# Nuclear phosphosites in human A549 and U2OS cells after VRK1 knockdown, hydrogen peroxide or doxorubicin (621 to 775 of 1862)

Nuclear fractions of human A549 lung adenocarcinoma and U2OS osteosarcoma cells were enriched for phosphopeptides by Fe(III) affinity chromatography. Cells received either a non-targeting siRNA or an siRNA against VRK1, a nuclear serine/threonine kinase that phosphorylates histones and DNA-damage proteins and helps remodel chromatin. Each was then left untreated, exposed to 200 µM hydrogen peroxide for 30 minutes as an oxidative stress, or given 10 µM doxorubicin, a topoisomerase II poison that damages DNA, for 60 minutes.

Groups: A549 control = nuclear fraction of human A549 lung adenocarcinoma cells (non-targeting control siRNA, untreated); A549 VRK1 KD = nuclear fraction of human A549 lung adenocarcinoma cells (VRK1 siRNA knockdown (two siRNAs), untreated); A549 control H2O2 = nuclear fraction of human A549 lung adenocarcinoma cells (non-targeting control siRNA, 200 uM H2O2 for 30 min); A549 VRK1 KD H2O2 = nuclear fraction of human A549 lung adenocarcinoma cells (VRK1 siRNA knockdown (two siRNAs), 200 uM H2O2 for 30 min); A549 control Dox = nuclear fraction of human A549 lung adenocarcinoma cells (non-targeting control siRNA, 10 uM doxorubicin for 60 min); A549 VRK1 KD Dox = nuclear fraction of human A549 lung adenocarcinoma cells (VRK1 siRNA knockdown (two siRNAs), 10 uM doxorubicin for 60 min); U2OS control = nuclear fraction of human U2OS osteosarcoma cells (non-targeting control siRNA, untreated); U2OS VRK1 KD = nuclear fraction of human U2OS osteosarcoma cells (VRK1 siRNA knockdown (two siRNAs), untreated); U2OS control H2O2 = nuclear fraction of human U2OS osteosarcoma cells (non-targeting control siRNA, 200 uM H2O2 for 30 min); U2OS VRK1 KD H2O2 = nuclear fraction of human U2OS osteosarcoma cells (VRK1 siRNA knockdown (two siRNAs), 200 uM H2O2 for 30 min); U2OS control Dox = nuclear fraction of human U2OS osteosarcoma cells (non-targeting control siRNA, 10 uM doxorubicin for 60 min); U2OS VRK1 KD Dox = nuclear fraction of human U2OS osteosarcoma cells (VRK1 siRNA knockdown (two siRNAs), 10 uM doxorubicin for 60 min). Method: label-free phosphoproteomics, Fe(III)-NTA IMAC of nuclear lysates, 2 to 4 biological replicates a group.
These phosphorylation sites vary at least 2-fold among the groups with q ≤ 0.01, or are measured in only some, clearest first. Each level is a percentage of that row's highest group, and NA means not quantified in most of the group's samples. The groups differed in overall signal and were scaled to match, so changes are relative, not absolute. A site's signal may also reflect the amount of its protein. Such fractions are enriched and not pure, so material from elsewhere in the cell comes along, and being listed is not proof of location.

| gene name | site | protein id | protein name | A549 control | A549 VRK1 KD | A549 control H2O2 | A549 VRK1 KD H2O2 | A549 control Dox | A549 VRK1 KD Dox | U2OS control | U2OS VRK1 KD | U2OS control H2O2 | U2OS VRK1 KD H2O2 | U2OS control Dox | U2OS VRK1 KD Dox |
| --- | --- | --- | --- | --- | --- | --- | --- | --- | --- | --- | --- | --- | --- | --- | --- |
| ITPRID2 | S668 | P28290 | Protein ITPRID2 | 92 | 69 | 100 | 82 | 66 | 78 | 25 | 30 | 36 | 34 | 27 | 45 |
| TLN2 | T1843 | Q9Y4G6 | Talin-2 | 20 | NA | 34 | NA | 30 | 13 | 86 | 100 | 62 | 67 | 62 | 81 |
| PARD3 | S715 | Q8TEW0 | Partitioning defective 3 homolog | NA | NA | 20 | 23 | 27 | NA | 57 | 73 | 60 | 71 | 75 | 100 |
| KDM2A | S558 | Q9Y2K7 | Lysine-specific demethylase 2A | 30 | 44 | 37 | 40 | 100 | 85 | 18 | 18 | 22 | 19 | 49 | 38 |
| AFAP1 | S265 | Q8N556 | Actin filament-associated protein 1 | 61 | 69 | 86 | 87 | 93 | 100 | 31 | 21 | 34 | 26 | 34 | 20 |
| AFAP1 | S282 | Q8N556 | Actin filament-associated protein 1 | 72 | 74 | 92 | 79 | 100 | 81 | 32 | 25 | 30 | 26 | NA | NA |
| PALLD | S1116 and/or S1118 and/or S1121 | Q8WX93 | Palladin | 32 | 25 | 25 | 17 | 26 | 24 | 48 | 60 | 43 | 49 | 96 | 100 |
| CHAMP1 | S427 | Q96JM3 | Chromosome alignment-maintaining phosphoprotein 1 | 41 | 30 | 44 | 29 | 32 | 25 | 95 | 98 | 100 | 84 | 80 | 85 |
| LARP4B | S498 | Q92615 | La-related protein 4B | 71 | 70 | 74 | 67 | 100 | 68 | 22 | NA | NA | NA | 40 | NA |
| CTTN | T401 | Q14247 | Src substrate cortactin | 100 | 63 | 49 | 51 | 61 | 80 | 28 | 23 | 24 | 21 | 46 | 43 |
| PRKCI | T564 | P41743 | Protein kinase C iota type | NA | 27 | 17 | 27 | NA | NA | 86 | 100 | 65 | 77 | 65 | 65 |
| TP53BP1 | S1317 | Q12888 | TP53-binding protein 1 | 42 | 20 | 50 | 37 | 64 | 49 | 85 | 100 | 95 | 93 | 78 | 85 |
| MTCL1 | S618 | Q9Y4B5 | Microtubule cross-linking factor 1 | 86 | 98 | 58 | 78 | 67 | 100 | 21 | NA | 24 | NA | NA | NA |
| NEXN | S80 | Q0ZGT2 | Nexilin | 36 | 25 | 30 | 27 | 23 | 22 | 65 | 73 | 82 | 90 | 88 | 100 |
| MEAF6 | S122 | Q9HAF1 | Chromatin modification-related protein MEAF6 | 31 | 43 | 30 | 39 | 35 | 42 | 82 | 91 | 78 | 86 | 86 | 100 |
| KMT2C | S2811 | Q8NEZ4 | Histone-lysine N-methyltransferase 2C | 47 | 88 | 64 | 91 | 65 | 100 | 36 | 35 | 33 | 34 | 28 | 38 |
| HNRNPM | S633 | P52272 | Heterogeneous nuclear ribonucleoprotein M | 24 | 29 | 27 | 28 | NA | NA | 67 | 87 | 73 | 100 | 26 | 35 |
| ZMYM4 | S1181 | Q5VZL5 | Zinc finger MYM-type protein 4 | NA | NA | NA | NA | 37 | 19 | 59 | 68 | 72 | 75 | 100 | 85 |
| FOSL1 | S101 | P15407 | Fos-related antigen 1 | 15 | 32 | NA | NA | NA | NA | 69 | 100 | 58 | 75 | 42 | 65 |
| HP1BP3 | S6 | Q5SSJ5 | Heterochromatin protein 1-binding protein 3 | 8 | NA | 48 | NA | 100 | 63 | NA | NA | NA | NA | NA | NA |
| DPF2 | S142 | Q92785 | Zinc finger protein ubi-d4 | 29 | 16 | 14 | 12 | 45 | 48 | 35 | 28 | 55 | 55 | 85 | 100 |
| SON | S1026 | P18583 | Protein SON | 28 | 32 | 29 | 32 | 39 | 44 | 67 | 74 | 69 | 73 | 100 | 98 |
| RBMXL1 | S161 | Q96E39 | RNA binding motif protein, X-linked-like-1 | 22 | NA | 20 | 20 | 17 | NA | 45 | 84 | 58 | 100 | 68 | 61 |
| MYO1C | S408 | O00159 | Unconventional myosin-Ic | 23 | 35 | 32 | 41 | 35 | 33 | 86 | 100 | 73 | 87 | 66 | 56 |
| MATR3 | S206 | P43243 | Matrin-3 | 26 | 14 | 50 | 36 | 67 | 46 | 62 | 63 | 79 | 80 | 98 | 100 |
| BAIAP2L1 | T257 | Q9UHR4 | BAR/IMD domain-containing adapter protein 2-like 1 | 80 | 57 | 52 | 65 | 96 | 100 | NA | NA | NA | 19 | 30 | 36 |
| DSG2 | S723 | Q14126 | Desmoglein-2 | 78 | 71 | 100 | 77 | 59 | NA | NA | NA | NA | NA | 12 | NA |
| BAIAP2L1 | S261 | Q9UHR4 | BAR/IMD domain-containing adapter protein 2-like 1 | 80 | 60 | 52 | 65 | 96 | 100 | NA | NA | NA | 19 | 29 | 39 |
| NHSL3 | S545 | Q9P206 | NHS-like protein 3 | 37 | 25 | 28 | 21 | 27 | 22 | 100 | 81 | 68 | 63 | 51 | 38 |
| NOLC1 | T607 and/or T610 | Q14978 | Nucleolar and coiled-body phosphoprotein 1 | NA | 75 | NA | 75 | NA | 100 | 19 | NA | 14 | NA | NA | NA |
| NPAT | S554 | Q14207 | Protein NPAT | 24 | NA | NA | NA | 49 | 39 | 72 | 79 | 74 | 64 | 100 | 92 |
| ZMYM4 | T118 | Q5VZL5 | Zinc finger MYM-type protein 4 | NA | NA | 100 | NA | NA | NA | NA | NA | 7 | NA | NA | NA |
| HNRNPC | S138 | P07910 | Heterogeneous nuclear ribonucleoproteins C1/C2 | 21 | 29 | 82 | 71 | 29 | 25 | 42 | 49 | 77 | 100 | 34 | 42 |
| ZFHX3 | S571 | Q15911 | Zinc finger homeobox protein 3 | 23 | 32 | 70 | 46 | 100 | 50 | 24 | 20 | 35 | 39 | 45 | 32 |
| PNN | S100 | Q9H307 | Pinin | 53 | 23 | 37 | 20 | 34 | 29 | 100 | 23 | 75 | 22 | 90 | 27 |
| PIK3C2A | S259 | O00443 | Phosphatidylinositol 4-phosphate 3-kinase C2 domain-containing subunit alpha | 76 | 79 | 100 | 96 | 76 | 82 | 32 | 38 | 44 | 39 | 27 | 32 |
| SPTBN1 | S2128 | Q01082 | Spectrin beta chain, non-erythrocytic 1 | 31 | NA | 30 | 39 | 34 | 21 | 76 | 85 | 99 | 100 | 85 | 93 |
| FBXO28 | S344 | Q9NVF7 | F-box only protein 28 | 22 | 35 | 27 | 37 | 28 | 37 | 87 | 69 | 88 | 100 | 66 | 100 |
| MAP7 | S365 | Q14244 | Ensconsin | 39 | 75 | 87 | 86 | 100 | 71 | 33 | 23 | 31 | 21 | 25 | 17 |
| GPRC5A | Y320 | Q8NFJ5 | Retinoic acid-induced protein 3 | 100 | 74 | 95 | 99 | 57 | 58 | 17 | NA | 18 | NA | NA | NA |
| LMNA | S18 | P02545 | Prelamin-A/C | NA | NA | 8 | 7 | 6 | NA | 100 | NA | NA | NA | NA | NA |
| MISP | S284 | Q8IVT2 | Mitotic interactor and substrate of PLK1 | 100 | 66 | 64 | 47 | 53 | 31 | 40 | 18 | 25 | NA | 25 | NA |
| SUPT5H | S666 | O00267 | Transcription elongation factor SPT5 | 52 | 16 | 100 | 18 | 11 | 12 | 72 | 39 | 41 | 35 | 27 | 26 |
| RBM34 | S14 | P42696 | RNA-binding protein 34 | 33 | 50 | 52 | 77 | 100 | 89 | 24 | 19 | 32 | 34 | 39 | 36 |
| KRT8 | S291 | P05787 | Keratin, type II cytoskeletal 8 | 43 | 100 | 57 | 91 | 35 | 50 | 15 | 17 | 12 | 17 | 17 | NA |
| NUFIP2 | S212 | Q7Z417 | FMR1-interacting protein NUFIP2 | 83 | 88 | 60 | 55 | 86 | 100 | 33 | 26 | 30 | 32 | 43 | 44 |
| MICALL2 | S143 | Q8IY33 | MICAL-like protein 2 | 27 | 31 | 31 | 30 | 42 | 25 | 100 | 91 | 100 | 90 | 92 | 55 |
| SHROOM2 | S1039 | Q13796 | Protein Shroom2 | 25 | 29 | 28 | 29 | 29 | NA | 82 | 86 | 89 | 91 | 100 | 97 |
| ZBTB7A | S341 | O95365 | Zinc finger and BTB domain-containing protein 7A | NA | NA | NA | 17 | 56 | 84 | NA | NA | NA | NA | 93 | 100 |
| HDGFL2 | S490 | Q7Z4V5 | Hepatoma-derived growth factor-related protein 2 | 35 | 38 | 32 | 37 | 63 | 89 | 44 | 54 | 46 | 56 | 88 | 100 |
| PLEKHA6 | T779 | Q9Y2H5 | Pleckstrin homology domain-containing family A member 6 | 75 | 80 | 97 | NA | 100 | NA | NA | 20 | NA | 16 | NA | NA |
| BCLAF3 | S78 | A2AJT9 | BCLAF1 and THRAP3 family member 3 | 62 | 85 | 95 | 88 | 100 | 72 | 22 | 28 | 37 | 30 | 42 | NA |
| PALLD | S1104 | Q8WX93 | Palladin | 19 | 26 | 13 | 14 | 25 | 20 | 58 | 50 | 50 | 46 | 100 | 64 |
| TP53BP1 | S999 | Q12888 | TP53-binding protein 1 | NA | NA | 31 | 27 | 56 | 53 | 28 | 21 | 55 | 48 | 100 | 84 |
| TP53BP1 | T548 | Q12888 | TP53-binding protein 1 | NA | NA | 31 | NA | 15 | NA | 7 | NA | 62 | 59 | 56 | 100 |
| MDC1 | S504 | Q14676 | Mediator of DNA damage checkpoint protein 1 | 31 | 20 | 24 | 19 | 23 | 33 | 53 | 60 | 67 | 74 | 72 | 100 |
| LMO7 | T932 | Q8WWI1 | LIM domain only protein 7 | 53 | 79 | 66 | 100 | 33 | 56 | 11 | NA | 8 | NA | NA | NA |
| WDR55 | S21 | Q9H6Y2 | WD repeat-containing protein 55 | 23 | 32 | 59 | 47 | 62 | 77 | 21 | 22 | 29 | 43 | 90 | 100 |
| SF3B1 | T207 and/or T211 | O75533 | Splicing factor 3B subunit 1 | 73 | 69 | 85 | 78 | 29 | 30 | 90 | 86 | 100 | 94 | 69 | 70 |
| HSPB1 | S15 | P04792 | Heat shock protein beta-1 | 15 | 41 | 40 | 57 | 23 | 46 | 31 | 50 | 64 | 100 | 51 | 75 |
| ZBTB38 | S200 | Q8NAP3 | Zinc finger and BTB domain-containing protein 38 | 31 | NA | 69 | 68 | 100 | 71 | NA | NA | 19 | 25 | 26 | 30 |
| SIPA1L1 | S288 | O43166 | Signal-induced proliferation-associated 1-like protein 1 | 22 | 26 | 33 | 38 | 47 | 25 | 59 | 73 | 76 | 84 | 98 | 100 |
| SAFB2 | S194 | Q14151 | Scaffold attachment factor B2 | 20 | 15 | 9 | 14 | 14 | 7 | 64 | 98 | 51 | 100 | 15 | 17 |
| ZNF316 | S112 | A6NFI3 | Zinc finger protein 316 | 53 | 62 | 44 | 53 | 25 | 28 | 72 | 87 | 77 | 100 | 68 | 65 |
| ZHX1 | S47 and/or S48 | Q9UKY1 | Zinc fingers and homeoboxes protein 1 | NA | NA | NA | 36 | 15 | 24 | 68 | 90 | 65 | 80 | 74 | 100 |
| MAP3K20 | S637 | Q9NYL2 | Mitogen-activated protein kinase kinase kinase 20 | 64 | 64 | 63 | 59 | 100 | 81 | 33 | 25 | 22 | NA | 27 | 28 |
| SF3B1 | T326 | O75533 | Splicing factor 3B subunit 1 | 67 | 66 | 83 | 68 | 40 | 29 | 96 | 99 | 94 | 100 | 69 | 51 |
| LMNA | S652 | P02545 | Prelamin-A/C | 34 | 37 | 100 | 77 | 85 | 54 | 20 | 27 | 39 | 44 | 29 | 31 |
| USP10 | S5 | Q14694 | Ubiquitin carboxyl-terminal hydrolase 10 | 85 | 100 | 50 | 78 | 39 | 50 | 46 | 31 | 35 | 30 | 33 | 24 |
| SIPA1L3 | S1382 | O60292 | Signal-induced proliferation-associated 1-like protein 3 | 53 | 47 | 60 | 61 | 100 | 65 | 19 | NA | 21 | 18 | 22 | NA |
| SAFB2/SAFB | S262 | Q14151 | Scaffold attachment factor B2 | NA | NA | 31 | 41 | 56 | 59 | NA | NA | 27 | 36 | 94 | 100 |
| MAP1A | S526 and/or S527 | P78559 | Microtubule-associated protein 1A | 11 | NA | NA | NA | NA | NA | 75 | 89 | 43 | 57 | 100 | 79 |
| RUNX1 | S276 | Q01196 | Runt-related transcription factor 1 | 11 | NA | NA | NA | NA | NA | 79 | 83 | 68 | 61 | 100 | 96 |
| MSL1 | S362 | Q68DK7 | Male-specific lethal 1 homolog | 27 | 31 | 32 | 30 | 44 | 37 | 94 | 100 | 86 | 88 | 64 | 61 |
| HMGA1 | T53 | P17096 | High mobility group protein HMG-I/HMG-Y | 23 | 57 | 22 | 37 | 19 | 32 | 76 | 100 | 56 | 87 | 42 | 60 |
| PALM2AKAP2 | S624 | Q9Y2D5 | PALM2-AKAP2 fusion protein | 24 | 22 | 19 | 23 | 16 | 22 | 82 | 81 | 84 | 85 | 88 | 100 |
| DAP | S3 | P51397 | Death-associated protein 1 | 83 | 77 | 50 | 69 | 100 | 82 | 30 | 28 | 23 | 33 | 52 | 87 |
| SCRIB | S1448 | Q14160 | Protein scribble homolog | 100 | 79 | 67 | 72 | 77 | 74 | 36 | 33 | 35 | 30 | 43 | 37 |
| SHANK2 | Y989 | Q9UPX8 | SH3 and multiple ankyrin repeat domains protein 2 | 68 | 54 | 34 | 48 | 100 | 93 | 12 | NA | NA | NA | 28 | NA |
| ZC3H4 | T1106 | Q9UPT8 | Zinc finger CCCH domain-containing protein 4 | NA | NA | NA | NA | NA | 94 | NA | NA | 12 | NA | 93 | 100 |
| MTUS1 | S1266 | Q9ULD2 | Microtubule-associated tumor suppressor 1 | 84 | 62 | NA | 54 | NA | 100 | 21 | 16 | 20 | 17 | 41 | 27 |
| MEAF6 | S118 | Q9HAF1 | Chromatin modification-related protein MEAF6 | 34 | 40 | 30 | 39 | 35 | 41 | 81 | 90 | 79 | 84 | 84 | 100 |
| BAIAP2L1 | S414 | Q9UHR4 | BAR/IMD domain-containing adapter protein 2-like 1 | 100 | 66 | 37 | 47 | 44 | 47 | 23 | NA | NA | NA | 22 | NA |
| NUFIP2 | S572 | Q7Z417 | FMR1-interacting protein NUFIP2 | 100 | 75 | 59 | 57 | 58 | 89 | 35 | 26 | 25 | 19 | 37 | 36 |
| TOR4A | S63 | Q9NXH8 | Torsin-4A | 44 | 59 | 43 | 57 | 100 | 84 | 19 | 24 | 26 | 26 | 36 | 37 |
| SMN1 | S28 and/or S31 | Q16637 | Survival motor neuron protein | 39 | 35 | 28 | 34 | 82 | 100 | 29 | 29 | 27 | 30 | 51 | 61 |
| PPIG | T748 | Q13427 | Peptidyl-prolyl cis-trans isomerase G | 45 | 25 | 44 | 26 | 35 | 26 | 100 | 76 | 83 | 61 | 70 | 51 |
| GATAD2B | S129 | Q8WXI9 | Transcriptional repressor p66-beta | 44 | 32 | 27 | 33 | 21 | 38 | 54 | 49 | 58 | 61 | 70 | 100 |
| PUM2 | S587 | Q8TB72 | Pumilio homolog 2 | 28 | 32 | 36 | 34 | 50 | 46 | 58 | 65 | 60 | 66 | 80 | 100 |
| NCOR1 | S1472 | O75376 | Nuclear receptor corepressor 1 | 100 | 82 | 84 | 69 | 95 | 66 | 43 | 35 | 35 | 34 | 47 | 29 |
| ZCCHC24 | S65 | Q8N2G6 | Zinc finger CCHC domain-containing protein 24 | 20 | 34 | 24 | 37 | 33 | 36 | 79 | 66 | 48 | 78 | 86 | 100 |
| SIPA1L1 | S1711 | O43166 | Signal-induced proliferation-associated 1-like protein 1 | NA | NA | NA | NA | 16 | NA | 72 | 72 | 82 | 70 | 80 | 100 |
| SIPA1L1 | S1708 | O43166 | Signal-induced proliferation-associated 1-like protein 1 | NA | NA | NA | NA | 16 | NA | 72 | 72 | 82 | 70 | 80 | 100 |
| HJURP | S486 | Q8NCD3 | Holliday junction recognition protein | 18 | NA | 20 | NA | NA | NA | 57 | 62 | 57 | 71 | 78 | 100 |
| TFAM | S195 | Q00059 | Transcription factor A, mitochondrial | 13 | 34 | 24 | 33 | 24 | 28 | 95 | 100 | 88 | 90 | 49 | 63 |
| SH2D4A | S315 | Q9H788 | SH2 domain-containing protein 4A | 39 | 48 | 34 | 45 | 100 | 60 | NA | NA | 11 | NA | 39 | NA |
| AHDC1 | S849 | Q5TGY3 | Transcription factor Gibbin | 25 | NA | 17 | NA | 46 | 48 | 39 | 36 | 63 | 41 | 87 | 100 |
| PCM1 | S1497 | Q15154 | Pericentriolar material 1 protein | 100 | 81 | 37 | 54 | 77 | 95 | 42 | 24 | 29 | NA | 34 | 28 |
| PTPN14 | S465 | Q15678 | Tyrosine-protein phosphatase non-receptor type 14 | NA | NA | NA | NA | 17 | NA | 79 | 100 | 84 | 87 | 85 | 62 |
| ZMYM2 | S838 | Q9UBW7 | Zinc finger MYM-type protein 2 | 54 | 30 | 50 | 41 | 44 | 35 | 72 | 66 | 90 | 100 | 81 | 93 |
| PPP1R18 | S530 | Q6NYC8 | Phostensin | 46 | 49 | 28 | 34 | 31 | 45 | 80 | 71 | 77 | 100 | 72 | 95 |
| RPS2 | S281 | P15880 | Small ribosomal subunit protein uS5 | 58 | 63 | 69 | 66 | 100 | 83 | 27 | 27 | 27 | 28 | 29 | 35 |
| EIF4G1 | S1209 | Q04637 | Eukaryotic translation initiation factor 4 gamma 1 | 76 | 84 | 63 | 89 | 100 | 92 | 34 | 37 | 31 | 36 | 46 | 46 |
| MPRIP | S1016 | Q6WCQ1 | Myosin phosphatase Rho-interacting protein | 81 | 54 | 79 | 47 | 100 | 66 | 32 | 22 | 27 | 28 | 54 | 44 |
| CHAMP1 | S627 | Q96JM3 | Chromosome alignment-maintaining phosphoprotein 1 | 35 | 26 | 29 | 23 | 23 | 21 | 96 | 100 | 83 | 82 | 65 | 66 |
| PCM1 | S1494 | Q15154 | Pericentriolar material 1 protein | 92 | 74 | 34 | 50 | 71 | 100 | 39 | 22 | 27 | NA | 31 | 25 |
| PLCB4 | T886 | Q15147 | 1-phosphatidylinositol 4,5-bisphosphate phosphodiesterase beta-4 | 80 | 55 | 63 | 50 | 100 | 96 | 19 | NA | NA | NA | 14 | NA |
| CDK13 | T1246 | Q14004 | Cyclin-dependent kinase 13 | 44 | 47 | 65 | 52 | 100 | 63 | 13 | NA | NA | NA | NA | NA |
| SMARCAD1 | S79 | Q9H4L7 | SWI/SNF-related matrix-associated actin-dependent regulator of chromatin subfamily A containing DEAD/H box 1 | NA | NA | NA | NA | 30 | 27 | NA | NA | NA | NA | 59 | 100 |
| SPTBN1 | S2358 | Q01082 | Spectrin beta chain, non-erythrocytic 1 | 17 | NA | 30 | 33 | 18 | 32 | 29 | 28 | 26 | 25 | 94 | 100 |
| LMNA | S423 | P02545 | Prelamin-A/C | 52 | 41 | 100 | 63 | 18 | 12 | 9 | NA | 35 | 30 | 13 | NA |
| NUFIP2 | T571 | Q7Z417 | FMR1-interacting protein NUFIP2 | 100 | 80 | 65 | 60 | 62 | 95 | 37 | 28 | 27 | 20 | 40 | 38 |
| ACIN1 | S561 | Q9UKV3 | Apoptotic chromatin condensation inducer in the nucleus | 21 | 20 | 100 | 52 | 80 | 38 | 70 | 96 | 80 | 80 | 69 | 47 |
| HMBOX1 | S148 | Q6NT76 | Homeobox-containing protein 1 | 45 | 54 | 38 | 59 | 18 | 33 | 65 | 84 | 88 | 100 | 58 | 76 |
| ZC3H14 | S620 | Q6PJT7 | Zinc finger CCCH domain-containing protein 14 | 21 | 37 | 29 | 33 | 24 | 23 | 63 | 100 | 61 | 80 | 49 | 40 |
| ATXN2L | S111 | Q8WWM7 | Ataxin-2-like protein | 100 | 83 | 59 | 84 | 60 | 93 | 45 | 32 | 38 | 25 | 41 | 47 |
| PPP1R9B | S192 | Q96SB3 | Neurabin-2 | NA | 35 | 24 | 17 | NA | 16 | 100 | 80 | 64 | 64 | 65 | NA |
| TJP2 | S398 and/or S400 | Q9UDY2 | Tight junction protein 2 | 15 | NA | NA | NA | 21 | NA | 79 | 97 | 71 | 90 | 77 | 100 |
| HNRNPH3 | S298 | P31942 | Heterogeneous nuclear ribonucleoprotein H3 | 41 | NA | 32 | 32 | 24 | 38 | 68 | 76 | 88 | 100 | 73 | 91 |
| ATRX | S703 | P46100 | Transcriptional regulator ATRX | 100 | NA | 31 | 36 | 30 | 26 | NA | NA | NA | NA | 9 | NA |
| ADNP | S608 | Q9H2P0 | Activity-dependent neuroprotector homeobox protein | 28 | 40 | 43 | 47 | 71 | 60 | 64 | 74 | 89 | 77 | 87 | 100 |
| USP36 | S952 | Q9P275 | Ubiquitin carboxyl-terminal hydrolase 36 | 31 | 34 | 38 | 49 | 41 | 40 | 100 | 85 | 75 | 88 | 60 | 43 |
| FOSL2 | S230 | P15408 | Fos-related antigen 2 | 46 | 40 | 40 | 36 | 21 | 19 | 100 | 98 | 68 | 61 | 44 | 36 |
| SRPK1 | S51 | Q96SB4 | SRSF protein kinase 1 | 86 | 100 | 71 | 80 | 95 | 98 | 56 | 42 | 42 | 28 | 54 | 47 |
| SMARCC1 | S328 and/or S330 | Q92922 | SWI/SNF complex subunit SMARCC1 | 29 | 34 | 35 | 35 | 30 | 28 | 83 | 100 | 74 | 82 | 73 | 62 |
| PTPN14 | S710 | Q15678 | Tyrosine-protein phosphatase non-receptor type 14 | NA | NA | NA | NA | 19 | 21 | 76 | 78 | 67 | 100 | 74 | 90 |
| CADM4 | S361 | Q8NFZ8 | Cell adhesion molecule 4 | 7 | NA | NA | NA | NA | NA | 54 | 100 | 42 | 85 | 63 | 80 |
| NHERF2 | S254 | Q15599 | Na(+)/H(+) exchange regulatory cofactor NHE-RF2 | 67 | 99 | 74 | 100 | 77 | 84 | 38 | 28 | 35 | 27 | 37 | 33 |
| BRCA1 | S1217 and/or S1218 | P38398 | Breast cancer type 1 susceptibility protein | 50 | 30 | NA | NA | 12 | NA | 100 | 81 | 54 | 48 | NA | 37 |
| CCNL1 | T325 | Q9UK58 | Cyclin-L1 | NA | NA | NA | NA | 90 | 100 | NA | NA | NA | 15 | 88 | NA |
| BCL7C | S97 and/or S100 | Q8WUZ0 | B-cell CLL/lymphoma 7 protein family member C | 33 | 23 | 13 | 19 | 42 | 70 | 64 | 100 | 64 | 69 | 59 | 94 |
| POM121C/POM121 | S674 | A8CG34 | Nuclear envelope pore membrane protein POM 121C | 13 | NA | 55 | 67 | 100 | 94 | 37 | 41 | 58 | 64 | 75 | 74 |
| EMD | S171 | P50402 | Emerin | 71 | 78 | 76 | 79 | 100 | 72 | 21 | 26 | 24 | 36 | 34 | 33 |
| AHNAK | S2397 | Q09666 | Neuroblast differentiation-associated protein AHNAK | 53 | 27 | 100 | 32 | 55 | 27 | 10 | NA | NA | NA | 41 | 23 |
| MISP | S543 | Q8IVT2 | Mitotic interactor and substrate of PLK1 | 44 | 31 | 100 | 45 | 60 | 31 | 59 | 55 | 55 | 42 | 21 | 13 |
| PEAK1 | S1036 | Q9H792 | Inactive tyrosine-protein kinase PEAK1 | 46 | 39 | 30 | 31 | 45 | 39 | 100 | 82 | 77 | 78 | 83 | 69 |
| PLEKHA6 | Y492 | Q9Y2H5 | Pleckstrin homology domain-containing family A member 6 | 80 | 100 | 86 | 75 | 79 | 78 | NA | NA | NA | NA | 12 | NA |
| PDE8A | S59 | O60658 | High affinity cAMP-specific and IBMX-insensitive 3',5'-cyclic phosphodiesterase 8A | 66 | 100 | 61 | 80 | 72 | 91 | 26 | 42 | 27 | 33 | 33 | 35 |
| EIF3D | S528 and/or S529 | O15371 | Eukaryotic translation initiation factor 3 subunit D | NA | NA | 28 | NA | 7 | 100 | 42 | NA | 10 | NA | NA | NA |
| SRSF8 | S26 | Q9BRL6 | Serine/arginine-rich splicing factor 8 | 24 | 34 | NA | NA | 14 | 27 | 100 | 91 | 74 | 78 | 58 | 64 |
| ZNF316 | S10 | A6NFI3 | Zinc finger protein 316 | 59 | 62 | 39 | 45 | 22 | 28 | 100 | 84 | 77 | 76 | 63 | 53 |
| SLX4 | S1028 | Q8IY92 | Structure-specific endonuclease subunit SLX4 | 41 | 46 | 42 | 41 | 49 | 54 | 87 | 99 | 88 | 95 | 100 | 92 |
| POF1B | S123 | Q8WVV4 | Protein POF1B | 57 | 84 | 100 | 100 | 79 | 61 | NA | NA | 8 | NA | NA | NA |
| ANLN | S54 | Q9NQW6 | Anillin | 23 | 30 | 26 | 29 | 37 | 43 | 74 | 72 | 59 | 93 | 72 | 100 |
| MYBBP1A | S1163 | Q9BQG0 | Myb-binding protein 1A | 46 | 93 | 60 | 100 | 61 | 95 | 43 | 44 | 41 | 45 | 29 | 30 |
| PDLIM2 | S129 | Q96JY6 | PDZ and LIM domain protein 2 | 14 | NA | NA | NA | NA | NA | 75 | 92 | 66 | 90 | 75 | 100 |
| TCF20 | S1522 | Q9UGU0 | Transcription factor 20 | 15 | NA | NA | NA | 21 | NA | 81 | 100 | 64 | 69 | 54 | 40 |
| PRRC2C | T2673 | Q9Y520 | Protein PRRC2C | 100 | 70 | 62 | 59 | 87 | 88 | 39 | 30 | 31 | 23 | 53 | 52 |
| DDX17 | S571 | Q92841 | Probable ATP-dependent RNA helicase DDX17 | 18 | NA | 72 | 64 | 100 | 46 | NA | NA | 30 | 26 | 41 | 35 |
| NOP2 | S58 | P46087 | 28S rRNA (cytosine(4447)-C(5))-methyltransferase | 13 | 29 | 31 | 46 | 100 | 91 | NA | NA | NA | NA | 30 | 21 |
| ELAVL1 | S202 | Q15717 | ELAV-like protein 1 | 73 | 100 | 39 | 69 | 23 | 28 | 69 | 76 | 65 | 73 | 37 | 50 |
| SAFB2 | T193 | Q14151 | Scaffold attachment factor B2 | NA | NA | 9 | NA | NA | NA | 100 | NA | NA | 52 | 18 | NA |
| TP53BP1 | S523 | Q12888 | TP53-binding protein 1 | 38 | NA | 37 | 22 | 57 | 53 | 59 | 49 | 60 | 55 | 100 | 88 |
| JUN | T93 | P05412 | Transcription factor Jun | 10 | NA | NA | NA | NA | NA | 22 | NA | 83 | 100 | 59 | 77 |
| ABCC4 | T646 | O15439 | ATP-binding cassette sub-family C member 4 | 82 | 60 | 43 | 54 | 100 | 56 | 32 | 27 | 27 | 20 | 40 | 27 |